Biceps femoris muscle proteome of male and female mice, sedentary or wheel-running, sampled at two times of day

Young male and female mice either had free access to a running wheel for eight weeks or stayed sedentary. Biceps femoris, a hindlimb muscle, was taken at ZT4 in the resting light phase or at ZT16 in the active dark phase, with zeitgeber time counted in hours from lights-on. Whole-muscle proteins were quantified by label-free data-independent mass spectrometry.

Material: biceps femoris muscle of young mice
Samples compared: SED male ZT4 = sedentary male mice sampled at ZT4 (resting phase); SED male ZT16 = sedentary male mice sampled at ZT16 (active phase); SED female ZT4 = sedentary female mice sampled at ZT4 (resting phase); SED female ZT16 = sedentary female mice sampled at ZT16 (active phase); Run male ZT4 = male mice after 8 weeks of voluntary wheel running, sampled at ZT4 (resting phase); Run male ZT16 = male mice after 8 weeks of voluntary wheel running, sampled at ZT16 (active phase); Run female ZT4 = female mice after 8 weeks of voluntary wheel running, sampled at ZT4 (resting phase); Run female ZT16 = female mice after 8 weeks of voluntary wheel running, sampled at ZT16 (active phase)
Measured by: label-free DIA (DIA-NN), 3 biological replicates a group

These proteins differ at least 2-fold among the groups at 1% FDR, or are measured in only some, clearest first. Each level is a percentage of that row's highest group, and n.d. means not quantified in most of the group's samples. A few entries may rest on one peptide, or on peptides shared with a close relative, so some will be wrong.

gene	accession	name	SED male ZT4	SED male ZT16	SED female ZT4	SED female ZT16	Run male ZT4	Run male ZT16	Run female ZT4	Run female ZT16
Bdh1	Q80XN0	D-beta-hydroxybutyrate dehydrogenase, mitochondrial	22	25	5	4	99	100	60	64
Amd2/Amd1	D3Z6H8	S-adenosylmethionine decarboxylase proenzyme 2	100	81	13	14	67	61	9	10
Grwd1	Q810D6	Glutamate-rich WD repeat-containing protein 1	100	61	78	85	49	70	3	85
Smox	Q99K82	Spermine oxidase	98	80	15	16	58	100	14	14
Ak4	Q9WUR9	Adenylate kinase 4, mitochondrial	14	21	56	46	34	38	74	100
Fbp2	P70695	Fructose-1,6-bisphosphatase isozyme 2	54	51	100	95	29	37	49	57
Ldhb	P16125	L-lactate dehydrogenase B chain	24	31	32	30	76	67	100	87
Acss1	Q99NB1	Acetyl-coenzyme A synthetase 2-like, mitochondrial	28	31	36	40	56	52	100	97
Ckmt2	Q6P8J7	Creatine kinase S-type, mitochondrial	53	50	33	37	100	91	75	86
Idh2	P54071	Isocitrate dehydrogenase [NADP], mitochondrial	29	35	44	40	74	56	100	99
Serpina3k	A0A0R4J0I1	Serine (or cysteine) peptidase inhibitor, clade A, member 3K	81	74	35	35	100	88	29	23
Neu2	Q9JMH3	Sialidase-2	36	34	100	86	26	27	75	72
Serpinb6	Q60854	Serpin B6	100	97	42	41	84	86	37	43
Kyat3	Q71RI9	Kynurenine--oxoglutarate transaminase 3	34	37	52	54	62	56	100	88
Acsl3	Q9CZW4	Fatty acid CoA ligase Acsl3	100	96	32	32	83	84	33	32
Ppp1r1a	Q9ERT9	Protein phosphatase 1 regulatory subunit 1A	31	29	99	93	34	26	90	100
Sntb1	Q99L88	Beta-1-syntrophin	39	41	81	100	36	33	54	64
Mb	P04247	Myoglobin	52	53	36	31	100	91	65	87
Tnnc1	P19123	Troponin C, slow skeletal and cardiac muscles	24	26	100	77	20	13	65	65
Ppp1r3d	A2AJW4	Protein phosphatase 1 regulatory subunit	15	32	83	100	26	n.d.	95	60
Myh2	G3UW82	Myosin-2	31	36	39	37	64	59	100	92
Tmem65	Q4VAE3	Transmembrane protein 65	44	47	33	34	88	73	100	94
Mettl21c	Q8BLU2	Protein-lysine methyltransferase METTL21C	100	69	32	30	59	70	27	22
Sirt3	Q8R104	NAD-dependent protein deacetylase sirtuin-3	44	39	29	29	88	81	98	100
Acaa2	Q8BWT1	3-ketoacyl-CoA thiolase, mitochondrial	42	49	42	46	85	82	80	100
Oxct1	Q9D0K2	Succinyl-CoA:3-ketoacid coenzyme A transferase 1, mitochondrial	44	44	45	46	97	91	100	89
Nudt13	Q8JZU0	NAD(P)H pyrophosphatase NUDT13, mitochondrial	47	50	38	35	94	100	67	98
Selenbp1	P17563	Methanethiol oxidase	42	48	90	83	59	55	100	95
Mtfp1	Q9CRB8	Mitochondrial fission process protein 1	50	46	37	47	100	90	97	91
Gstm2	P15626	Glutathione S-transferase Mu 2	43	49	100	98	44	35	68	76
Serpina1e	Q00898	Alpha-1-antitrypsin 1-5	100	80	49	47	96	94	49	40
Mcee	Q9D1I5	Methylmalonyl-CoA epimerase, mitochondrial	39	39	49	49	70	63	100	83
Apoc1	P34928	Apolipoprotein C-I	80	61	35	31	100	69	53	26
Tnni1	Q9WUZ5	Troponin I, slow skeletal muscle	20	26	100	47	25	17	46	58
Fabp3	P11404	Fatty acid-binding protein, heart	53	56	38	40	89	88	70	100
Lgals1	P16045	Galectin-1	86	100	49	51	82	85	51	46
HC	A0A0F7QZE4	MAb 110 heavy chain	30	22	100	67	27	28	59	77
Myh15	E9Q264	Myosin, heavy chain 15	100	95	85	76	51	93	23	52
Serhl	Q9EPB5	Serine hydrolase-like protein	46	41	38	30	94	65	100	64
Ca4	Q64444	Carbonic anhydrase 4	26	n.d.	33	44	56	45	100	69
Hibadh	Q99L13	3-hydroxyisobutyrate dehydrogenase, mitochondrial	53	65	53	41	96	91	80	100
Cyp27a1	Q9DBG1	Sterol 26-hydroxylase, mitochondrial	100	97	40	51	87	82	36	44
Acox1	Q9R0H0	Peroxisomal acyl-coenzyme A oxidase 1	36	40	37	46	78	70	100	88
Mat2a	Q3THS6	S-adenosylmethionine synthase isoform type-2	100	91	55	59	87	96	48	56
Hsdl2	Q2TPA8	Hydroxysteroid dehydrogenase-like protein 2	40	58	36	34	92	100	74	94
Myh1	Q5SX40	Myosin-1	44	47	47	50	100	99	81	90
Smtnl2	Q8CI12	Smoothelin-like protein 2	100	85	60	52	70	79	42	48
Dhrs4	Q99LB2	Dehydrogenase/reductase SDR family member 4	50	53	45	48	100	88	93	94
Mylk4	A0A5F8MPR5	Myosin light chain kinase family, member 4	55	94	n.d.	100	49	96	35	78
Mug1	P28665	Murinoglobulin-1	84	87	51	40	93	100	51	35
Mtco2	P00405	Cytochrome c oxidase subunit 2	31	26	43	43	60	36	100	46
Egfr	Q01279	Epidermal growth factor receptor	100	83	33	48	93	88	45	40
Ech1	O35459	Delta(3,5)-Delta(2,4)-dienoyl-CoA isomerase, mitochondrial	52	59	50	45	85	90	69	100
Fdx1	P46656	Adrenodoxin, mitochondrial	81	87	39	48	100	99	59	62
Tnnt1	O88346	Troponin T, slow skeletal muscle	20	35	100	52	25	19	64	66
Igkv5-39	A0A075B5M7	Immunoglobulin kappa variable 5-39	29	15	64	100	n.d.	n.d.	14	61
Lmod2	Q3UHZ5	Leiomodin-2	21	35	47	42	59	67	100	80
Sparcl1	P70663	SPARC-like protein 1	33	54	97	100	51	40	68	57
C9	P06683	Complement component C9	82	63	36	n.d.	99	100	24	41
Hsd11b1	P50172	11-beta-hydroxysteroid dehydrogenase 1	100	62	n.d.	n.d.	54	75	27	36
Dusp29	Q8BK84	Dual specificity phosphatase 29	100	93	43	47	63	82	41	55
Nceh1	Q8BLF1	Neutral cholesterol ester hydrolase 1	72	67	37	41	81	100	53	67
Siglec1	Q62230	Sialoadhesin	43	24	58	100	35	23	61	47
Pdk4	O70571	[Pyruvate dehydrogenase (acetyl-transferring)] kinase isozyme 4, mitochondrial	61	60	35	57	88	97	35	100
Bcat2	O35855	Branched-chain-amino-acid aminotransferase, mitochondrial	50	53	66	69	68	63	96	100
Nudt7	Q99P30	Peroxisomal coenzyme A diphosphatase NUDT7	49	57	34	54	67	94	62	100
Bckdhb	Q6P3A8	2-oxoisovalerate dehydrogenase subunit beta, mitochondrial	42	45	65	65	70	56	100	84
Myl3	P09542	Myosin light chain 3	32	39	77	65	53	39	100	97
Adi1	Q99JT9	Acireductone dioxygenase	100	88	54	46	72	77	48	41
Myl2	P51667	Myosin regulatory light chain 2, ventricular/cardiac muscle isoform	31	31	100	86	31	22	98	76
Atp1b1	P14094	Sodium/potassium-transporting ATPase subunit beta-1	65	69	50	49	100	97	93	88
Bckdha	Q3U3J1	2-oxoisovalerate dehydrogenase subunit alpha	47	52	66	66	75	66	88	100
Ttc38	A3KMP2	Tetratricopeptide repeat protein 38	45	45	67	61	68	53	95	100
Serpina6	Q06770	Corticosteroid-binding globulin	41	36	71	69	41	35	100	87
Aspa	Q8R3P0	Aspartoacylase	64	91	43	n.d.	97	100	39	44
Ces1d	Q8VCT4	Carboxylesterase 1D	53	60	97	100	40	43	77	79
Lmcd1	Q8VEE1	LIM and cysteine-rich domains protein 1	39	61	64	58	73	76	99	100
Sdhd	Q9CXV1	Succinate dehydrogenase [ubiquinone] cytochrome b small subunit, mitochondrial	37	24	39	61	48	36	100	60
Cirbp	P60824	Cold-inducible RNA-binding protein	66	100	61	29	74	69	29	55
Hspb7	P35385	Heat shock protein beta-7	30	60	63	41	56	62	100	91
Shmt1	P50431	Serine hydroxymethyltransferase, cytosolic	52	51	100	92	51	45	74	87
Casq2	O09161	Calsequestrin-2	46	51	71	72	54	53	89	100
Tha1	Q6XPS7	L-threonine aldolase	43	50	75	84	66	63	85	100
Uqcc5	Q8C1Q6	Ubiquinol-cytochrome c reductase complex assembly factor 5	68	59	45	48	100	89	88	75
Cox7a1	P56392	Cytochrome c oxidase subunit 7A1, mitochondrial	64	55	44	56	100	81	93	76
Ppbp	Q9EQI5	Chemokine subfamily B Cys-X-Cys	77	100	42	30	80	76	65	57
Myh7	Q91Z83	Myosin-7	32	44	100	76	34	32	67	76
Phyhd1	Q9DB26	Phytanoyl-CoA dioxygenase domain-containing protein 1	80	73	n.d.	n.d.	97	100	56	36
Coq8a	Q60936	Atypical kinase COQ8A, mitochondrial	55	67	53	44	93	81	91	100
Tbc1d1	Q60949	TBC1 domain family member 1	46	57	100	93	49	53	78	70
S100a1	Q91V77	Protein S100	54	77	44	45	97	100	69	62
Ndufb2	Q9CPU2	NADH dehydrogenase [ubiquinone] 1 beta subcomplex subunit 2, mitochondrial	62	79	55	28	70	100	35	91
Sms	P97355	Spermine synthase	92	100	57	60	87	95	50	55
Ifit3	Q64345	Interferon-induced protein with tetratricopeptide repeats 3	n.d.	n.d.	47	100	n.d.	27	59	44
Ca3	P16015	Carbonic anhydrase 3	49	51	79	100	56	39	85	77
Cbr2	P08074	Carbonyl reductase [NADPH] 2	100	77	39	43	59	68	50	42
Ctsl	Q3UHZ4	Cathepsin L	55	55	91	100	56	48	86	78
Tspan8	Q8R3G9	Tetraspanin-8	62	63	100	91	60	49	57	60
Nt5c1a	A3KFX0	Cytosolic 5'-nucleotidase 1A	100	88	61	62	79	82	47	52
Slc25a20	Q9Z2Z6	Mitochondrial carnitine/acylcarnitine carrier protein	59	68	54	46	89	87	71	100
Lman2l	D3Z4P2	Lectin, mannose-binding 2-like	61	66	92	92	48	67	89	100
Acaa1a	Q921H8	3-ketoacyl-CoA thiolase A, peroxisomal	44	61	79	90	66	65	100	95
Cradd	O88843	Death domain-containing protein CRADD	53	48	100	96	46	46	84	80
Tap1	P21958	Antigen peptide transporter 1	n.d.	n.d.	n.d.	29	n.d.	n.d.	100	n.d.
Cd36	Q08857	Platelet glycoprotein 4	58	72	56	44	92	94	67	100
Pdlim1	O70400	PDZ and LIM domain protein 1	39	49	56	61	57	65	100	95
Acsl1	P41216	Long-chain-fatty-acid--CoA ligase 1	64	71	57	49	91	96	81	100
Hint2	Q9D0S9	Adenosine 5'-monophosphoramidase HINT2	62	66	48	62	89	93	98	100
Cox7b	P56393	Cytochrome c oxidase subunit 7B, mitochondrial	66	60	51	37	84	100	73	81
Lpgat1	Q91YX5	Acyl-CoA:lysophosphatidylglycerol acyltransferase 1	59	53	41	39	74	100	66	87
Pm20d2	A3KG59	Xaa-Arg dipeptidase	49	55	79	85	69	63	100	98
Sdhaf4	Q8BTE0	Succinate dehydrogenase assembly factor 4, mitochondrial	n.d.	n.d.	n.d.	n.d.	73	n.d.	36	100
Perm1	Q149B8	PGC-1 and ERR-induced regulator in muscle protein 1	60	61	49	61	100	87	95	79
Hmgn5	Q9JL35	High mobility group nucleosome-binding domain-containing protein 5	41	53	91	89	46	60	100	86
Serpina1b	Q3KQQ4	Serpina1a protein	92	74	48	57	97	100	59	41
Fam210a	Q8BGY7	Protein FAM210A	44	44	48	39	82	82	100	69
Adhfe1	Q8R0N6	Hydroxyacid-oxoacid transhydrogenase, mitochondrial	48	54	72	86	72	56	93	100
Prxl2b	Q9DB60	Prostamide/prostaglandin F synthase	100	91	73	54	64	79	43	57
Mgl2	A9XX86	Macrophage galactose N-acetyl-galactosamine specific lectin 2	42	37	52	100	41	35	60	41
Fmc1	Q9CR13	Protein FMC1 homolog	52	50	48	41	100	83	76	65
Gstk1	Q9DCM2	Glutathione S-transferase kappa 1	47	58	69	52	100	94	90	98
Gcdh	Q60759	Glutaryl-CoA dehydrogenase, mitochondrial	47	53	64	66	79	75	97	100
Slc37a4	A0A1L1SUI3	Solute carrier family 37 (glucose-6-phosphate transporter), member 4	91	100	82	66	73	77	46	62
Ssr1	Q9CY50	Translocon-associated protein subunit alpha	86	98	100	70	61	75	47	75
Rpl22l1	Q9D7S7	Ribosomal protein eL22-like 1	100	54	69	61	96	78	35	57
Fabp4	P04117	Fatty acid-binding protein, adipocyte	56	65	49	58	69	74	70	100
Hadhb	Q99JY0	Trifunctional enzyme subunit beta, mitochondrial	52	60	62	50	92	85	77	100
Pycr3	Q9DCC4	Pyrroline-5-carboxylate reductase 3	68	44	64	52	57	70	100	82
Mtx2	O88441	Metaxin-2	43	59	37	39	71	100	79	74
Yars2	Q8BYL4	Tyrosine--tRNA ligase, mitochondrial	44	46	48	49	71	75	100	89
Mettl26	Q9DCS2	Methyltransferase-like 26	94	61	97	100	52	47	75	63
Il1rap	Q61730	Interleukin-1 receptor accessory protein	100	89	61	49	85	90	50	42
Dcxr	Q91X52	L-xylulose reductase	48	46	75	62	64	58	100	90
Isoc2a	P85094	Isochorismatase domain-containing protein 2A	44	53	69	57	75	73	93	100
Galm	Q8K157	Galactose mutarotase	100	68	42	41	71	67	42	40
Slc25a42	Q8R0Y8	Mitochondrial coenzyme A transporter SLC25A42	51	55	59	46	91	90	68	100
Msrb2	Q78J03	Methionine-R-sulfoxide reductase B2, mitochondrial	75	50	40	49	100	93	88	71
Sdhaf2	Q8C6I2	Succinate dehydrogenase assembly factor 2, mitochondrial	61	75	54	43	100	92	63	94
Cmc2	Q8K199	COX assembly mitochondrial protein 2 homolog	48	51	55	64	78	81	100	76
Tpm3	P21107	Tropomyosin alpha-3 chain	50	53	100	83	41	39	62	75
Ermp1	Q3UVK0	Endoplasmic reticulum metallopeptidase 1	100	83	54	54	76	62	50	49
Uqcc6	Q8BTC1	Ubiquinol-cytochrome c reductase complex assembly factor 6	n.d.	49	59	49	100	83	98	81
Mrpl17	Q9D8P4	Large ribosomal subunit protein bL17m	66	66	49	50	86	100	83	87
Mios	Q8VE19	GATOR2 complex protein MIOS	59	77	n.d.	89	72	37	77	100
Vtn	P29788	Vitronectin	88	56	63	42	100	74	46	66
Arrb1	Q8BWG8	Beta-arrestin-1	62	52	98	100	45	51	67	72
Sumf2	Q8BPG6	Inactive C-alpha-formylglycine-generating enzyme 2	100	78	49	n.d.	81	71	n.d.	n.d.
Cfhr4	Q61408	Complement factor H-related protein	100	59	n.d.	n.d.	63	58	38	n.d.
Myom3	A2ABU4	Myomesin-3	37	41	41	43	64	77	100	97
Slc38a4	Q8R1S9	Sodium-coupled neutral amino acid transporter 4	78	100	99	n.d.	65	84	n.d.	37
Ucp3	P56501	Putative mitochondrial transporter UCP3	73	56	45	55	76	100	56	81
Gvin1	Q80SU7	Interferon-induced very large GTPase 1	n.d.	n.d.	47	100	54	69	97	62
Saraf	Q8R3Q0	Store-operated calcium entry-associated regulatory factor	62	67	95	100	45	71	86	80
Ptms	Q66JR8	Ptms protein	49	93	52	69	59	67	70	100
Cryab	P23927	Alpha-crystallin B chain	41	68	59	44	66	63	100	97
Gpihbp1	Q9D1N2	Glycosylphosphatidylinositol-anchored high density lipoprotein-binding protein 1	70	52	46	44	85	92	100	80
Lpl	P11152	Lipoprotein lipase	49	46	49	39	100	69	93	91
Rasip1	Q3U0S6	Ras-interacting protein 1	51	43	62	58	100	80	98	87
Hemk2	Q6SKR2	Methyltransferase HEMK2	59	58	71	74	47	45	100	70
Fetub	Q9QXC1	Fetuin-B	100	77	66	42	73	75	80	54
Fabp5	Q05816	Fatty acid-binding protein 5	56	52	46	50	80	70	81	100
Uqcc3	Q8K2T4	Ubiquinol-cytochrome-c reductase complex assembly factor 3	100	91	41	44	54	88	40	80
Echs1	Q8BH95	Enoyl-CoA hydratase, mitochondrial	47	56	60	48	77	75	65	100
Slc25a35	Q5SWT3	Solute carrier family 25 member 35	76	50	47	48	82	85	84	100
Bst2	Q8R2Q8	Bone marrow stromal antigen 2	54	50	80	92	71	66	100	98
Myh3	P13541	Myosin-3	100	79	90	55	46	65	42	45
Hadh	Q61425	Hydroxyacyl-coenzyme A dehydrogenase, mitochondrial	58	65	55	49	96	100	75	94
Nedd4l	Q8CFI0	E3 ubiquitin-protein ligase NEDD4-like	50	54	96	100	45	n.d.	90	79
Meak7	Q8K0P3	MTOR-associated protein MEAK7	n.d.	n.d.	55	43	81	56	100	53
Aldh1l1	Q8R0Y6	Cytosolic 10-formyltetrahydrofolate dehydrogenase	46	67	61	55	75	66	77	100
Pdxp	P60487	Chronophin	95	100	n.d.	43	71	67	47	51
Acot13	Q9CQR4	Acyl-coenzyme A thioesterase 13	51	61	54	45	82	100	69	96
Inmt	P40936	Indolethylamine N-methyltransferase	100	86	49	55	85	87	62	52
Ace	P09470	Angiotensin-converting enzyme	100	94	54	49	66	82	51	55
Pf4	Q9Z126	Platelet factor 4	86	100	78	46	46	75	54	46
Sorbs1	A0A668KL65	Sorbin and SH3 domain containing 1	64	65	48	64	92	81	100	77
Ehhadh	Q9DBM2	Peroxisomal bifunctional enzyme	73	74	55	46	87	90	79	100
Timm21	Q8CCM6	Mitochondrial import inner membrane translocase subunit Tim21	71	63	58	46	100	94	73	90
Got2	P05202	Aspartate aminotransferase, mitochondrial	65	58	55	47	78	100	78	82
Acsf2	Q8VCW8	Medium-chain acyl-CoA ligase ACSF2, mitochondrial	50	46	49	61	55	54	65	100
Ap3d1	O54774	AP-3 complex subunit delta-1	53	100	56	n.d.	n.d.	n.d.	n.d.	47
Mrpl24	Q9CQ06	Large ribosomal subunit protein uL24m	n.d.	68	54	50	83	86	74	100
Lonp2	Q9DBN5	Lon protease homolog 2, peroxisomal	n.d.	n.d.	n.d.	59	49	93	64	100

Runners of both sexes show higher levels of oxidative and mitochondrial proteins, including Bdh1, Ldhb, Acss1, Ckmt2, Idh2, Sirt3, Acaa2, Oxct1 and myoglobin. This fits the known endurance adaptation of trained muscle. Sex differences also stand out: Amd2/Amd1, Smox, Serpina3k, Serpinb6 and Acsl3 are highest in males, while Neu2, Fbp2, Ppp1r1a and slow troponin C (Tnnc1) are highest in females.